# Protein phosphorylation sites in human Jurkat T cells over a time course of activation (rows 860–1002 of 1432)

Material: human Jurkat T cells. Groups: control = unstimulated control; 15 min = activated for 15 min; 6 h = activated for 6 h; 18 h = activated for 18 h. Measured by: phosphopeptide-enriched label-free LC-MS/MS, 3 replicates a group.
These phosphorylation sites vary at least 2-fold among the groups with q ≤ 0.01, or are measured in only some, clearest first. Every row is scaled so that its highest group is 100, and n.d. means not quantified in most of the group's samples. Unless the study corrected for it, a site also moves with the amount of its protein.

  HUWE1 S3919 and/or T3924 and/or T3927 – E3 ubiquitin-protein ligase HUWE1 [Q7Z6Z7]: control = n.d., 15 min = n.d., 6 h = 100, 18 h = 31
  ESYT1 S1034 – Extended synaptotagmin-1 [Q9BSJ8]: control = 46, 15 min = 46, 6 h = 57, 18 h = 100
  CDKN2AIP S131 – CDKN2A-interacting protein [Q9NXV6]: control = 32, 15 min = n.d., 6 h = 100, 18 h = 61
  MED13 S953 – Mediator of RNA polymerase II transcription subunit 13 [Q9UHV7]: control = 88, 15 min = 83, 6 h = 100, 18 h = 42
  PIEZO1 S1621 – Piezo-type mechanosensitive ion channel component 1 [Q92508]: control = 100, 15 min = 98, 6 h = n.d., 18 h = 33
  RPS6 S244 and/or S247 – Small ribosomal subunit protein eS6 [P62753]: control = 31, 15 min = 48, 6 h = 100, 18 h = 59
  AGAP2 S1177 and/or S1178 – Arf-GAP with GTPase, ANK repeat and PH domain-containing protein 2 [Q99490]: control = n.d., 15 min = n.d., 6 h = 39, 18 h = 100
  TXLNG S105 – Gamma-taxilin [Q9NUQ3]: control = n.d., 15 min = 100, 6 h = n.d., 18 h = 34
  RASAL3 S831 – RAS protein activator like-3 [Q86YV0]: control = 38, 15 min = 50, 6 h = 56, 18 h = 100
  CDK1 T14 – Cyclin-dependent kinase 1 [P06493]: control = 100, 15 min = 64, 6 h = 43, 18 h = 69
  ILKAP S13 – Integrin-linked kinase-associated serine/threonine phosphatase 2C [Q9H0C8]: control = 38, 15 min = 92, 6 h = 100, 18 h = 64
  DENND4C S989 – DENN domain-containing protein 4C [Q5VZ89]: control = 100, 15 min = 69, 6 h = 42, 18 h = 76
  RRAS2 S186 – Ras-related protein R-Ras2 [P62070]: control = 42, 15 min = 57, 6 h = 100, 18 h = 45
  TCEA1 S81 – Transcription elongation factor A protein 1 [P23193]: control = n.d., 15 min = 100, 6 h = 54, 18 h = 38
  CELF1 S28 – CUGBP Elav-like family member 1 [Q92879]: control = 34, 15 min = 51, 6 h = 89, 18 h = 100
  CDCA3 S68 – Cell division cycle-associated protein 3 [Q99618]: control = 66, 15 min = 61, 6 h = 41, 18 h = 100
  LBR S67 – Delta(14)-sterol reductase LBR [Q14739]: control = 34, 15 min = n.d., 6 h = 100, 18 h = n.d.
  ARID1A S1184 – AT-rich interactive domain-containing protein 1A [O14497]: control = 78, 15 min = 100, 6 h = 41, 18 h = 49
  ATRX S84 – Transcriptional regulator ATRX [P46100]: control = 31, 15 min = 100, 6 h = n.d., 18 h = 61
  RSF1 S604 – Remodeling and spacing factor 1 [Q96T23]: control = 69, 15 min = 97, 6 h = 46, 18 h = 100
  IRAG2 S131 – Inositol 1,4,5-triphosphate receptor associated 2 [Q12912]: control = 100, 15 min = 57, 6 h = 42, 18 h = 48
  CHAMP1 S427 – Chromosome alignment-maintaining phosphoprotein 1 [Q96JM3]: control = 45, 15 min = 66, 6 h = 100, 18 h = 62
  THRAP3 S320 – Thyroid hormone receptor-associated protein 3 [Q9Y2W1]: control = 97, 15 min = 100, 6 h = 41, 18 h = 81
  TOM1 S462 – Target of Myb1 membrane trafficking protein [O60784]: control = 33, 15 min = 100, 6 h = 90, 18 h = n.d.
  CWC25 S318 – Pre-mRNA-splicing factor CWC25 homolog [Q9NXE8]: control = 30, 15 min = 47, 6 h = 100, 18 h = 69
  PRAG1 S745 – Inactive tyrosine-protein kinase PRAG1 [Q86YV5]: control = 39, 15 min = 75, 6 h = 100, 18 h = 87
  HDGF S103 – Hepatoma-derived growth factor [P51858]: control = 47, 15 min = 40, 6 h = n.d., 18 h = 100
  RRAGC S2 – Ras-related GTP-binding protein C [Q9HB90]: control = 35, 15 min = n.d., 6 h = 55, 18 h = 100
  NUP107 S86 – Nuclear pore complex protein Nup107 [P57740]: control = 33, 15 min = 84, 6 h = 100, 18 h = 67
  CHD1 S1096 and/or S1104 – Chromodomain-helicase-DNA-binding protein 1 [O14646]: control = n.d., 15 min = 31, 6 h = 100, 18 h = n.d.
  TRIM28 S19 – Transcription intermediary factor 1-beta [Q13263]: control = 100, 15 min = 71, 6 h = 42, 18 h = 68
  ID2 S14 – DNA-binding protein inhibitor ID-2 [Q02363]: control = 33, 15 min = n.d., 6 h = 100, 18 h = n.d.
  DDX23 S39 – Probable ATP-dependent RNA helicase DDX23 [Q9BUQ8]: control = 99, 15 min = 71, 6 h = 100, 18 h = 37
  SH3KBP1 S79 – SH3 domain-containing kinase-binding protein 1 [Q96B97]: control = 100, 15 min = 93, 6 h = 43, 18 h = 49
  NPM1 T199 – Nucleophosmin [P06748]: control = 100, 15 min = 33, 6 h = 84, 18 h = 50
  SEMA3A S160 – Semaphorin-3A [Q14563]: control = 100, 15 min = 91, 6 h = 40, 18 h = 51
  SIPA1L1 S1549 – Signal-induced proliferation-associated 1-like protein 1 [O43166]: control = 42, 15 min = 79, 6 h = 86, 18 h = 100
  KIF15 T1144 – Kinesin-like protein KIF15 [Q9NS87]: control = n.d., 15 min = 71, 6 h = 42, 18 h = 100
  RSL1D1 S443 – Ribosomal L1 domain-containing protein 1 [O76021]: control = 51, 15 min = 34, 6 h = 61, 18 h = 100
  ANAPC1 S686 – Anaphase-promoting complex subunit 1 [Q9H1A4]: control = 43, 15 min = n.d., 6 h = 100, 18 h = 62
  FOXK1 T436 – Forkhead box protein K1 [P85037]: control = 100, 15 min = 59, 6 h = 48, 18 h = 51
  PLCB3 S537 – 1-phosphatidylinositol 4,5-bisphosphate phosphodiesterase beta-3 [Q01970]: control = 36, 15 min = 100, 6 h = 44, 18 h = 65
  CACTIN S57 and/or S59 – Splicing factor Cactin [Q8WUQ7]: control = 55, 15 min = 100, 6 h = 33, 18 h = 96
  H3C15 S29 – Histone H3.2 [Q71DI3]: control = 100, 15 min = 31, 6 h = 75, 18 h = 68
  SRRM2 S1620 and/or S1621 – Serine/arginine repetitive matrix protein 2 [Q9UQ35]: control = 33, 15 min = n.d., 6 h = 100, 18 h = n.d.
  TOP2B S1550 – DNA topoisomerase 2-beta [Q02880]: control = 39, 15 min = 100, 6 h = 86, 18 h = 82
  KIF21B S1197 – Kinesin-like protein KIF21B [O75037]: control = 44, 15 min = 64, 6 h = 59, 18 h = 100
  FAM53B S268 – Protein FAM53B [Q14153]: control = 100, 15 min = 79, 6 h = 72, 18 h = 35
  PI4K2A S47 – Phosphatidylinositol 4-kinase type 2-alpha [Q9BTU6]: control = 73, 15 min = 61, 6 h = 100, 18 h = 35
  MDC1 S1775 – Mediator of DNA damage checkpoint protein 1 [Q14676]: control = 36, 15 min = 100, 6 h = 44, 18 h = 51
  CHMP7 S417 – Charged multivesicular body protein 7 [Q8WUX9]: control = 100, 15 min = 75, 6 h = 48, 18 h = 99
  MOV10 S969 – Helicase MOV-10 [Q9HCE1]: control = 76, 15 min = 64, 6 h = 40, 18 h = 100
  PPP1R12A S910 – Protein phosphatase 1 regulatory subunit 12A [O14974]: control = 100, 15 min = 54, 6 h = 42, 18 h = 75
  OSBPL11 S181 – Oxysterol-binding protein-related protein 11 [Q9BXB4]: control = 72, 15 min = 44, 6 h = 71, 18 h = 100
  SKA3 S155 – Spindle and kinetochore-associated protein 3 [Q8IX90]: control = 48, 15 min = 89, 6 h = 100, 18 h = 90
  MYO9B S1972 – Unconventional myosin-IXb [Q13459]: control = 43, 15 min = 100, 6 h = 39, 18 h = 75
  SH2B3 S150 – SH2B adapter protein 3 [Q9UQQ2]: control = 40, 15 min = n.d., 6 h = 62, 18 h = 100
  ROCK1 S1341 – Rho-associated protein kinase 1 [Q13464]: control = 58, 15 min = 70, 6 h = 31, 18 h = 100
  INCENP S306 – Inner centromere protein [Q9NQS7]: control = 55, 15 min = 55, 6 h = 100, 18 h = 32
  HNRNPA1 S95 – Heterogeneous nuclear ribonucleoprotein A1 [P09651]: control = 100, 15 min = 93, 6 h = 43, 18 h = 46
  MKI67 S1937 – Proliferation marker protein Ki-67 [P46013]: control = 62, 15 min = 43, 6 h = 55, 18 h = 100
  CD3G S148 – T-cell surface glycoprotein CD3 gamma chain [P09693]: control = n.d., 15 min = 44, 6 h = 100, 18 h = 33
  AHCTF1 S1160 – Protein ELYS [Q8WYP5]: control = 51, 15 min = 59, 6 h = 100, 18 h = 39
  PRIMPOL S255 – DNA-directed primase/polymerase protein [Q96LW4]: control = 43, 15 min = 100, 6 h = 64, 18 h = 45
  ZRSR2 S349 – U2 small nuclear ribonucleoprotein auxiliary factor 35 kDa subunit-related protein 2 [Q15696]: control = 71, 15 min = 73, 6 h = 44, 18 h = 100
  BIN2 S357 – Bridging integrator 2 [Q9UBW5]: control = 100, 15 min = 65, 6 h = 43, 18 h = 57
  MPRIP S220 – Myosin phosphatase Rho-interacting protein [Q6WCQ1]: control = 35, 15 min = 76, 6 h = 100, 18 h = 89
  SRSF9 S211 – Serine/arginine-rich splicing factor 9 [Q13242]: control = 51, 15 min = 58, 6 h = 100, 18 h = 50
  EEPD1 S25 and/or S31 – Endonuclease/exonuclease/phosphatase family domain-containing protein 1 [Q7L9B9]: control = 97, 15 min = 98, 6 h = 44, 18 h = 100
  AHCTF1 S1232 – Protein ELYS [Q8WYP5]: control = 100, 15 min = 71, 6 h = 40, 18 h = 60
  SKA3 S152 – Spindle and kinetochore-associated protein 3 [Q8IX90]: control = 36, 15 min = n.d., 6 h = 100, 18 h = 85
  FXR1 S409 – RNA-binding protein FXR1 [P51114]: control = 100, 15 min = 83, 6 h = 39, 18 h = 63
  THOC5 S314 – THO complex subunit 5 [Q13769]: control = 49, 15 min = 61, 6 h = 100, 18 h = 52
  NELFE S115 – Negative elongation factor E [P18615]: control = 92, 15 min = 100, 6 h = 75, 18 h = 49
  CCDC86 S102 – Coiled-coil domain-containing protein 86 [Q9H6F5]: control = 49, 15 min = 69, 6 h = 100, 18 h = 54
  TP53BP1 S809 – TP53-binding protein 1 [Q12888]: control = 87, 15 min = 73, 6 h = 47, 18 h = 100
  IRF2BPL S69 – Probable E3 ubiquitin-protein ligase IRF2BPL [Q9H1B7]: control = n.d., 15 min = 100, 6 h = 53, 18 h = 46
  SEMA4D S788 – Semaphorin-4D [Q92854]: control = 37, 15 min = 72, 6 h = 73, 18 h = 100
  RPL36AL S46 – Ribosomal protein eL42-like [Q969Q0]: control = 45, 15 min = 37, 6 h = 100, 18 h = 38
  PPP1CB T316 – Serine/threonine-protein phosphatase PP1-beta catalytic subunit [P62140]: control = 72, 15 min = 43, 6 h = 50, 18 h = 100
  SUPT16H S1023 – FACT complex subunit SPT16 [Q9Y5B9]: control = 46, 15 min = 100, 6 h = 32, 18 h = 74
  DOCK10 S1289 – Dedicator of cytokinesis protein 10 [Q96BY6]: control = 83, 15 min = 54, 6 h = 44, 18 h = 100
  KIF4A S815 – Chromosome-associated kinesin KIF4A [O95239]: control = 37, 15 min = 46, 6 h = 61, 18 h = 100
  BCL10 S138 – B-cell lymphoma/leukemia 10 [O95999]: control = 81, 15 min = 100, 6 h = 84, 18 h = 32
  SAFB S24 – Scaffold attachment factor B1 [Q15424]: control = 100, 15 min = 76, 6 h = 41, 18 h = 70
  RANBP2 S1456 – E3 SUMO-protein ligase RanBP2 [P49792]: control = 100, 15 min = 80, 6 h = 38, 18 h = 48
  H1-5 S2 – Histone H1.5 [P16401]: control = 46, 15 min = 33, 6 h = 100, 18 h = 47
  MED13 S395 – Mediator of RNA polymerase II transcription subunit 13 [Q9UHV7]: control = n.d., 15 min = 42, 6 h = 96, 18 h = 100
  ARFGAP2 S146 – ADP-ribosylation factor GTPase-activating protein 2 [Q8N6H7]: control = 100, 15 min = 71, 6 h = 46, 18 h = 64
  NUP205 S1165 – Nuclear pore complex protein Nup205 [Q92621]: control = 65, 15 min = 100, 6 h = 43, 18 h = 89
  SCD S198 – Stearoyl-CoA desaturase [O00767]: control = 100, 15 min = 98, 6 h = 64, 18 h = 44
  PML S527 – Protein PML [P29590]: control = 44, 15 min = 56, 6 h = 100, 18 h = 45
  ACIN1 S243 – Apoptotic chromatin condensation inducer in the nucleus [Q9UKV3]: control = 44, 15 min = 51, 6 h = 100, 18 h = 36
  LAT S224 – Linker for activation of T-cells family member 1 [O43561]: control = 63, 15 min = 54, 6 h = 48, 18 h = 100
  MAP1A S1069 – Microtubule-associated protein 1A [P78559]: control = 80, 15 min = 100, 6 h = 37, 18 h = 55
  RACGAP1 S206 – Rac GTPase-activating protein 1 [Q9H0H5]: control = n.d., 15 min = 39, 6 h = 57, 18 h = 100
  ARPP21 S383 – cAMP-regulated phosphoprotein 21 [Q9UBL0]: control = 100, 15 min = 86, 6 h = 47, 18 h = 49
  LIMA1 S698 – LIM domain and actin-binding protein 1 [Q9UHB6]: control = 40, 15 min = 56, 6 h = 100, 18 h = 87
  BACH2 S510 – Transcription regulator protein BACH2 [Q9BYV9]: control = 36, 15 min = 40, 6 h = n.d., 18 h = 100
  SNRPA1 T180 – U2 small nuclear ribonucleoprotein A' [P09661]: control = 64, 15 min = 43, 6 h = 100, 18 h = 89
  ADD3 S677 – Gamma-adducin [Q9UEY8]: control = 100, 15 min = 85, 6 h = 35, 18 h = 54
  SENP1 S157 – Sentrin-specific protease 1 [Q9P0U3]: control = 44, 15 min = 100, 6 h = 78, 18 h = 83
  TMEM201 S454 – Transmembrane protein 201 [Q5SNT2]: control = 100, 15 min = 79, 6 h = 48, 18 h = 93
  RPRD2 S614 – Regulation of nuclear pre-mRNA domain-containing protein 2 [Q5VT52]: control = 39, 15 min = 100, 6 h = 37, 18 h = 50
  SRSF9 S193 – Serine/arginine-rich splicing factor 9 [Q13242]: control = 53, 15 min = 100, 6 h = 34, 18 h = 34
  MSL1 S362 – Male-specific lethal 1 homolog [Q68DK7]: control = 60, 15 min = 52, 6 h = 100, 18 h = 39
  SRRM2 S1502 – Serine/arginine repetitive matrix protein 2 [Q9UQ35]: control = 73, 15 min = 67, 6 h = 100, 18 h = 43
  MAP3K20 S648 – Mitogen-activated protein kinase kinase kinase 20 [Q9NYL2]: control = 55, 15 min = 37, 6 h = 100, 18 h = 38
  MAP4 S636 – Microtubule-associated protein 4 [P27816]: control = 56, 15 min = 42, 6 h = 59, 18 h = 100
  TTF1 S478 and/or S481 – Transcription termination factor 1 [Q15361]: control = 43, 15 min = 78, 6 h = 76, 18 h = 100
  WASHC2A S728 – WASH complex subunit 2A [Q641Q2]: control = 47, 15 min = 69, 6 h = 62, 18 h = 100
  BLTP3B S989 – Bridge-like lipid transfer protein family member 3B [A0JNW5]: control = 100, 15 min = 39, 6 h = 82, 18 h = 34
  SEC16A S1327 – Protein transport protein Sec16A [O15027]: control = 38, 15 min = 100, 6 h = 43, 18 h = 87
  HNRNPA1 S4 – Heterogeneous nuclear ribonucleoprotein A1 [P09651]: control = 43, 15 min = 37, 6 h = 54, 18 h = 100
  RPS27 S11 – Small ribosomal subunit protein eS27 [P42677]: control = 100, 15 min = 98, 6 h = 48, 18 h = 96
  MAP4 T521 – Microtubule-associated protein 4 [P27816]: control = 100, 15 min = 66, 6 h = 48, 18 h = 94
  GAPVD1 S966 – GTPase-activating protein and VPS9 domain-containing protein 1 [Q14C86]: control = 100, 15 min = 53, 6 h = 40, 18 h = 45
  SRRM1 S379 – Serine/arginine repetitive matrix protein 1 [Q8IYB3]: control = 62, 15 min = 70, 6 h = 41, 18 h = 100
  RPS2 T278 – Small ribosomal subunit protein uS5 [P15880]: control = n.d., 15 min = 39, 6 h = 100, 18 h = 92
  PSMD11 S14 – 26S proteasome non-ATPase regulatory subunit 11 [O00231]: control = 92, 15 min = 100, 6 h = 47, 18 h = 66
  NCL T76 – Nucleolin [P19338]: control = 100, 15 min = 33, 6 h = 50, 18 h = 88
  SMARCC1 S357 – SWI/SNF complex subunit SMARCC1 [Q92922]: control = 37, 15 min = 100, 6 h = 48, 18 h = 40
  ERICH1 S254 – Glutamate-rich protein 1 [Q86X53]: control = 100, 15 min = 88, 6 h = 45, 18 h = 100
  PARN S557 – Poly(A)-specific ribonuclease PARN [O95453]: control = 81, 15 min = 100, 6 h = 78, 18 h = 33
  BCL11B T260 – B-cell lymphoma/leukemia 11B [Q9C0K0]: control = 49, 15 min = 100, 6 h = n.d., 18 h = 39
  IWS1 S287 and/or S289 – Protein IWS1 homolog [Q96ST2]: control = 99, 15 min = 100, 6 h = 45, 18 h = 80
  BTRC S127 – F-box/WD repeat-containing protein 1A [Q9Y297]: control = 35, 15 min = 100, 6 h = 51, 18 h = 71
  RCSD1 S351 – CapZ-interacting protein [Q6JBY9]: control = 54, 15 min = 41, 6 h = 67, 18 h = 100
  VIM S39 – Vimentin [P08670]: control = 100, 15 min = 61, 6 h = 35, 18 h = 75
  SNIP1 S52 – Smad nuclear-interacting protein 1 [Q8TAD8]: control = 34, 15 min = 55, 6 h = 100, 18 h = 49
  SERBP1 S234 – SERPINE1 mRNA-binding protein 1 [Q8NC51]: control = 41, 15 min = 89, 6 h = 93, 18 h = 100
  TRIM28 S501 – Transcription intermediary factor 1-beta [Q13263]: control = 45, 15 min = 45, 6 h = n.d., 18 h = 100
  MAP1A S1654 – Microtubule-associated protein 1A [P78559]: control = 100, 15 min = 68, 6 h = 42, 18 h = n.d.
  PRKCH S317 – Protein kinase C eta type [P24723]: control = n.d., 15 min = 47, 6 h = 91, 18 h = 100
  WNK1 T2245 – Serine/threonine-protein kinase WNK1 [Q9H4A3]: control = 100, 15 min = 79, 6 h = 40, 18 h = 68
  MFF S155 – Mitochondrial fission factor [Q9GZY8]: control = n.d., 15 min = 100, 6 h = n.d., 18 h = 37
  PRRC2A S1219 – Protein PRRC2A [P48634]: control = 49, 15 min = 68, 6 h = 76, 18 h = 100
  JMJD1C S320 – Probable JmjC domain-containing histone demethylation protein 2C [Q15652]: control = 38, 15 min = 83, 6 h = 80, 18 h = 100
  CLASP2 S1013 – CLIP-associating protein 2 [O75122]: control = n.d., 15 min = 46, 6 h = 100, 18 h = 57
  SEPTIN6 T418 – Septin-6 [Q14141]: control = 100, 15 min = 39, 6 h = n.d., 18 h = 63
  WASHC2A S498 – WASH complex subunit 2A [Q641Q2]: control = 42, 15 min = 55, 6 h = 100, 18 h = 93
  GLYR1 S130 – Cytokine-like nuclear factor N-PAC [Q49A26]: control = 48, 15 min = 96, 6 h = 100, 18 h = 100
  RBBP6 S1328 – E3 ubiquitin-protein ligase RBBP6 [Q7Z6E9]: control = 54, 15 min = 73, 6 h = 46, 18 h = 100